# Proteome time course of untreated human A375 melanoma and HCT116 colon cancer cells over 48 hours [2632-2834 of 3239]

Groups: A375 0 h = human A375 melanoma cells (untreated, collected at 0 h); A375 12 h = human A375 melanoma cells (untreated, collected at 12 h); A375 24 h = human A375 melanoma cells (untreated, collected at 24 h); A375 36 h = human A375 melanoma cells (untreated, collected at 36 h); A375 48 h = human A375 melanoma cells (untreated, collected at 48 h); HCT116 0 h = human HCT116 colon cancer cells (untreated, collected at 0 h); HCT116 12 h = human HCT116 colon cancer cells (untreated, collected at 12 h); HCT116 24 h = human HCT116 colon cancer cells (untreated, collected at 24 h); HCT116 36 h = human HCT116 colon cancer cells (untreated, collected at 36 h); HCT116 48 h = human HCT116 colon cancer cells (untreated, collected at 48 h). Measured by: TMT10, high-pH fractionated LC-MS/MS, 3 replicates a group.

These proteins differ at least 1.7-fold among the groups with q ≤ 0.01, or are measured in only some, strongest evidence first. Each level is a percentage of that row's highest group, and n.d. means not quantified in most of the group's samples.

gene,protein id,A375 0 h,A375 12 h,A375 24 h,A375 36 h,A375 48 h,HCT116 0 h,HCT116 12 h,HCT116 24 h,HCT116 36 h,HCT116 48 h
JMJD4,Q9H9V9,100,93,86,92,93,86,73,66,69,55
HDAC8,Q9BY41,61,64,72,77,100,53,56,54,60,64
PABIR2,Q7Z309,50,50,54,59,63,94,100,88,85,88
NFU1,Q9UMS0,69,65,56,57,52,100,89,76,80,92
COG3,Q96JB2,56,52,29,33,32,100,40,25,34,27
SCAMP3,O14828,100,100,80,100,88,47,52,50,52,49
RFX7,Q2KHR2,70,82,100,87,82,50,54,63,66,73
METTL26,Q96S19,69,70,77,79,100,57,60,52,58,62
SCAMP1,O15126,55,58,74,79,95,68,71,87,91,100
CENPT,Q96BT3,100,76,60,54,56,80,70,59,61,60
CLK1,P49759,95,82,67,60,54,100,93,85,79,69
CENPS,Q8N2Z9,100,87,70,61,53,97,86,73,71,62
SLC35F6,Q8N357,83,81,84,96,100,65,75,61,56,59
MTFR1L,Q9H019,64,74,88,92,100,56,71,62,68,80
KLHL36,Q8N4N3,67,65,53,58,68,90,84,81,90,100
SLC39A6,Q13433,47,55,52,55,66,77,77,95,90,100
CNTRL,Q7Z7A1,46,48,100,82,90,35,46,30,43,44
GNG12,Q9UBI6,80,79,83,92,100,38,35,43,44,48
SYTL4,Q96C24,47,53,54,49,42,68,76,83,88,100
GLT8D1,Q68CQ7,86,96,100,84,73,74,77,61,58,51
TSPYL4,Q9UJ04,73,86,100,100,98,36,43,36,39,41
IQCB1,Q15051,93,87,79,82,100,61,59,55,48,47
MYO9A,B2RTY4,73,78,79,82,100,50,56,56,53,57
ZBTB7A,O95365,63,66,45,33,36,100,30,63,55,41
PALM3,A6NDB9,59,67,67,69,72,54,52,66,74,100
EMD,P50402,51,60,74,73,80,67,78,100,92,99
CENPN,Q96H22,100,78,62,56,55,95,78,63,61,53
TNFAIP2,Q03169,62,61,56,58,62,92,86,87,96,100
MYORG,Q6NSJ0,46,55,53,56,59,73,83,88,96,100
PTTG1IP,P53801,100,93,96,85,69,56,51,62,52,52
HINT3,Q9NQE9,54,50,53,57,72,95,95,96,100,97
CRYL1,Q9Y2S2,65,56,55,63,100,87,73,59,69,85
ZNF318,Q5VUA4,100,77,41,45,41,99,39,32,35,29
WDSUB1,Q8N9V3,61,56,63,61,68,82,87,86,96,100
POLR3F,Q9H1D9,100,79,73,72,73,86,64,62,56,53
SINHCAF,Q9NP50,70,68,42,100,32,73,46,79,74,82
RMDN1,Q96DB5,55,61,72,74,82,73,82,98,100,100
ATP6V1A,P38606,63,77,72,100,72,51,52,56,58,60
CDK19,Q9BWU1,57,56,76,81,100,55,55,66,69,80
KPNA5,O15131,39,46,44,47,47,81,87,89,96,100
ZRANB1,Q9UGI0,76,71,53,72,62,92,100,86,90,79
RAPGEF2,Q9Y4G8,100,96,95,94,91,70,62,58,64,63
ZKSCAN1,P17029,55,64,82,83,100,60,58,64,68,72
CEP95,Q96GE4,48,50,51,44,39,99,98,100,94,89
CGREF1,Q99674,56,60,62,85,100,49,46,50,51,61
UBR3,Q6ZT12,77,61,52,52,53,100,86,80,84,86
RACGAP1,Q9H0H5,100,83,72,57,62,87,79,82,76,69
PNKP,Q96T60,84,84,86,88,100,69,61,57,64,72
ITPKB,P27987,78,81,84,91,100,56,57,53,57,55
LRRC59,Q96AG4,69,71,65,71,53,100,73,99,72,78
RHBDD1,Q8TEB9,41,50,54,59,51,60,78,82,100,86
SF3B5,Q9BWJ5,81,64,100,59,60,69,64,45,42,55
KLHL21,Q9UJP4,100,99,76,65,53,79,77,72,66,56
RAB18,Q9NP72,75,66,60,57,49,98,100,96,92,87
OPLAH,O14841,49,47,43,47,61,85,86,81,85,100
CDKN1A,P38936,69,67,56,53,51,87,100,92,99,87
MBD4,O95243,100,99,86,68,64,69,66,56,55,50
PARD6G,Q9BYG4,69,64,56,70,72,85,86,89,93,100
CAV1,Q03135,44,44,43,46,30,65,42,100,38,61
KCNN4,O15554,71,75,82,89,100,46,43,45,44,40
PCGF6,Q9BYE7,81,67,54,51,51,100,87,64,68,62
CAVIN1,Q6NZI2,98,100,85,84,64,54,58,61,58,59
RAB3IL1,Q8TBN0,52,54,55,52,53,89,100,88,92,91
ARL15,Q9NXU5,59,67,90,92,100,51,56,58,67,76
RNASEH2A,O75792,100,87,71,66,64,80,65,51,55,50
ETFA,P13804,69,74,88,94,100,56,60,65,68,71
ING5,Q8WYH8,64,65,67,58,56,71,83,97,100,87
STRADA,Q7RTN6,44,56,56,55,59,81,84,90,94,100
LRRC45,Q96CN5,49,52,48,45,48,92,88,83,93,100
ATG5,Q9H1Y0,100,88,34,43,39,97,76,54,62,60
DCAF12,Q5T6F0,54,59,66,58,57,70,84,100,100,95
YIPF4,Q9BSR8,71,87,100,93,82,55,65,64,65,60
LSM10,Q969L4,100,94,99,79,84,57,53,59,61,45
TOX4,O94842,96,74,57,59,57,100,67,58,64,60
ZNF275,Q9NSD4,50,54,56,55,67,84,88,95,100,92
AREL1,O15033,51,61,75,73,75,72,88,100,91,88
BRIP1,Q9BX63,79,74,67,64,57,88,84,95,99,100
SPHK2,Q9NRA0,90,100,89,94,85,71,71,53,48,44
SNX29,Q8TEQ0,100,93,81,83,86,84,76,51,51,54
FDX2,Q6P4F2,100,97,65,83,83,61,68,43,49,59
PKP4,Q99569,54,57,61,59,64,77,85,87,91,100
TUT4,Q5TAX3,68,74,78,88,100,54,52,56,58,59
YWHAB,P31946,67,87,100,96,96,49,71,70,68,72
SFXN5,Q8TD22,72,100,83,84,88,39,43,45,53,52
PHLDA3,Q9Y5J5,100,90,68,63,57,71,57,46,52,48
TMEM256,Q8N2U0,44,72,74,87,100,42,71,77,86,97
TST,Q16762,60,55,57,62,67,79,77,76,80,100
PDE8A,O60658,55,67,77,86,100,61,67,78,84,86
LOXL2,Q9Y4K0,83,95,100,98,96,42,46,40,44,54
DVL3,Q92997,56,58,69,65,63,73,80,100,100,97
BLTP3A,Q6BDS2,57,55,57,55,59,98,100,92,96,88
PFKL,P17858,54,54,57,61,68,86,85,91,81,100
HSF2,Q03933,75,63,55,53,47,92,93,100,87,89
TGFB1I1,O43294,100,85,81,76,76,82,63,49,51,52
BRMS1L,Q5PSV4,72,80,100,92,94,57,74,65,70,76
LAMTOR5,O43504,92,85,51,66,71,100,87,57,58,69
B3GNT2,Q9NY97,62,50,53,51,46,85,87,92,86,100
CLDN12,P56749,45,51,61,41,34,59,100,87,72,72
ATP2B4,P23634,73,65,65,79,100,88,55,51,57,54
LSM3,P62310,80,73,55,58,62,100,83,54,55,68
SASH1,O94885,76,81,85,89,100,51,63,53,58,63
RECQL5,O94762,45,36,48,98,23,38,43,100,24,60
COL6A3,P12111,96,89,75,70,67,100,94,65,58,54
GATB,O75879,50,58,55,49,49,90,89,100,90,92
S100A11,P31949,84,99,84,100,88,40,48,50,43,42
EPS8L1,Q8TE68,49,30,28,25,24,100,93,70,62,79
ANXA5,P08758,62,90,49,100,47,49,49,62,51,59
HSPE1,P61604,52,57,63,60,64,77,98,100,95,96
PRMT2,P55345,52,50,60,61,71,73,80,77,85,100
COL5A2,P05997,84,89,93,98,100,28,28,29,28,30
GSTM4,Q03013,86,100,94,97,98,35,46,33,38,40
CEP112,Q8N8E3,25,26,63,58,33,43,88,72,88,100
BUB3,O43684,93,100,66,85,56,92,70,93,67,80
PACSIN3,Q9UKS6,91,91,98,100,89,57,58,55,56,57
NAAA,Q02083,57,61,63,66,66,91,87,94,100,99
CYTH1,Q15438,83,75,90,94,100,66,58,64,64,63
VKORC1,Q9BQB6,82,77,88,89,100,41,41,47,51,52
SRPX,P78539,100,85,75,64,70,39,41,40,40,44
GRK5,P34947,61,72,85,93,100,55,58,58,53,61
KIAA1191,Q96A73,56,65,73,79,100,62,61,66,65,68
CCDC186,Q7Z3E2,56,57,68,69,73,78,82,83,93,100
PCMTD2,Q9NV79,58,68,83,89,100,59,60,56,68,75
DYNLL1,P63167,98,98,97,100,94,62,57,63,64,62
ACOT8,O14734,95,72,73,79,100,73,51,41,48,50
ITFG2,Q969R8,100,96,90,84,96,68,59,56,56,58
LRIG3,Q6UXM1,70,82,91,100,87,55,62,63,56,62
CPTP,Q5TA50,95,84,74,67,62,100,45,39,40,36
SRFBP1,Q8NEF9,100,99,95,85,78,66,67,60,61,57
FSCN1,Q16658,71,73,66,100,45,54,56,64,57,59
CRTC2,Q53ET0,100,96,85,85,84,84,71,57,66,59
UCK1,Q9HA47,99,100,89,86,72,66,67,61,61,55
SSH1,Q8WYL5,82,78,75,87,100,79,75,59,59,57
RBMX,P38159,67,82,79,100,67,53,58,77,63,70
PDCL3,Q9H2J4,77,80,68,64,55,92,97,100,96,88
SUCO,Q9UBS9,73,82,86,96,100,59,56,64,66,79
CTDSP1,Q9GZU7,75,61,51,44,43,100,85,73,69,58
GAREM1,Q9H706,50,62,51,100,74,38,46,47,50,51
LYZ,P61626,88,44,50,59,39,62,38,29,100,32
CCDC18,Q5T9S5,52,53,51,47,50,100,93,96,85,84
EPN2,O95208,64,59,58,67,77,100,92,83,88,89
JTB,O76095,79,96,100,92,83,54,58,68,68,65
FRS2/FRS3,Q8WU20,100,66,49,53,43,90,77,43,45,42
SH3BGRL,O75368,47,49,56,68,84,63,59,67,76,100
ARHGAP27,Q6ZUM4,49,58,54,55,68,84,79,91,91,100
ZNF800,Q2TB10,92,82,93,94,100,58,55,56,56,54
HPS6,Q86YV9,78,72,62,58,54,100,100,89,93,88
SENP2,Q9HC62,51,58,65,59,66,76,86,100,100,88
NASP,P49321,84,93,72,100,82,55,56,62,60,62
C8orf82,Q6P1X6,64,57,53,55,64,100,87,85,90,90
RAB3D,O95716,44,46,55,58,63,76,74,85,84,100
MARCKSL1,P49006,49,47,42,100,70,36,38,36,42,47
SPNS1,Q9H2V7,100,88,83,82,96,70,50,43,43,43
LSM6,P62312,57,66,82,79,81,62,82,100,93,98
TMEM186,Q96B77,93,89,85,94,100,67,64,54,54,51
IRF5,Q13568,39,36,40,44,42,70,71,91,100,91
ZMIZ1,Q9ULJ6,100,88,74,73,72,60,53,55,56,55
TMEM205,Q6UW68,68,63,75,83,100,48,53,54,57,55
ARMC5,Q96C12,98,86,61,52,50,92,100,54,54,58
KLF4,O43474,53,80,97,60,44,70,87,96,100,73
CYB561,P49447,69,71,72,70,55,87,82,95,100,99
DDR1,Q08345,46,49,46,43,41,92,95,92,100,100
SLC38A2,Q96QD8,60,65,67,61,56,77,80,96,95,100
DALRD3,Q5D0E6,53,65,83,85,100,58,60,62,68,69
PNPLA8,Q9NP80,73,75,83,89,100,54,52,52,55,63
DNAJC15,Q9Y5T4,85,90,91,68,46,80,99,100,92,81
RPS15A,P62244,83,100,35,82,28,68,63,70,60,59
FAAP20,Q6NZ36,56,60,57,56,59,87,90,97,97,100
CDCA5,Q96FF9,99,75,63,58,53,100,91,77,79,74
COA6,Q5JTJ3,99,100,76,80,88,67,56,47,49,48
GINM1,Q9NU53,70,62,59,63,57,94,85,98,100,86
DPY30,Q9C005,100,36,50,37,38,76,60,42,33,29
CCNT2,O60583,63,54,49,50,50,100,94,83,93,93
LDLR,P01130,87,89,100,93,75,73,74,63,63,56
PDK2,Q15119,52,63,63,60,62,72,74,84,96,100
HPSE,Q9Y251,68,62,60,56,69,99,88,95,95,100
GPAT3,Q53EU6,99,100,94,88,86,81,85,69,64,49
SYNGR1,O43759,47,60,62,96,100,71,65,74,71,88
PMF1,Q6P1K2,100,76,66,58,56,88,68,55,53,51
PLEKHA1,Q9HB21,80,58,30,34,37,100,58,45,49,48
AP4S1,Q9Y587,50,66,90,92,100,58,70,92,93,87
TRPM7,Q96QT4,63,68,94,78,100,66,56,50,62,66
NUDT22,Q9BRQ3,100,97,84,73,70,78,65,46,49,48
ZNF770,Q6IQ21,57,65,70,74,66,80,90,95,100,97
EFHD1,Q9BUP0,75,77,64,52,43,57,63,100,85,71
TMEM41A,Q96HV5,58,57,48,53,56,100,93,100,99,91
TUFT1,Q9NNX1,100,83,65,63,49,48,46,42,45,47
LARP1B,Q659C4,51,57,54,51,55,85,81,86,92,100
FCF1,Q9Y324,55,67,67,66,72,75,82,100,93,86
LPCAT3,Q6P1A2,75,71,83,91,100,70,57,62,66,74
ECM1,Q16610,94,100,85,87,98,56,56,46,48,64
DBF4,Q9UBU7,79,73,65,56,49,100,96,95,87,88
KIF16B,Q96L93,99,100,89,89,98,68,56,47,51,52
TTC13,Q8NBP0,76,76,90,96,100,50,51,47,50,53
H7C0S8,H7C0S8,66,64,88,86,100,41,57,61,52,62
DNM3,Q9UQ16,82,100,51,86,72,45,58,60,58,55
ERP29,P30040,57,62,76,71,72,71,82,100,96,99
DCAF4,Q8WV16,72,67,65,69,56,93,100,94,99,89
PIK3C2B,O00750,55,64,67,70,81,73,69,83,95,100
ABCB1,P08183,100,61,39,39,36,88,65,30,30,28
SLC44A2,Q8IWA5,55,50,62,69,83,81,86,87,94,100
COX5A,P20674,88,65,99,61,77,100,78,61,52,85
DNAJB1,P25685,79,74,73,65,54,93,79,100,82,90
RAB33B,Q9H082,92,73,68,63,54,100,91,81,81,83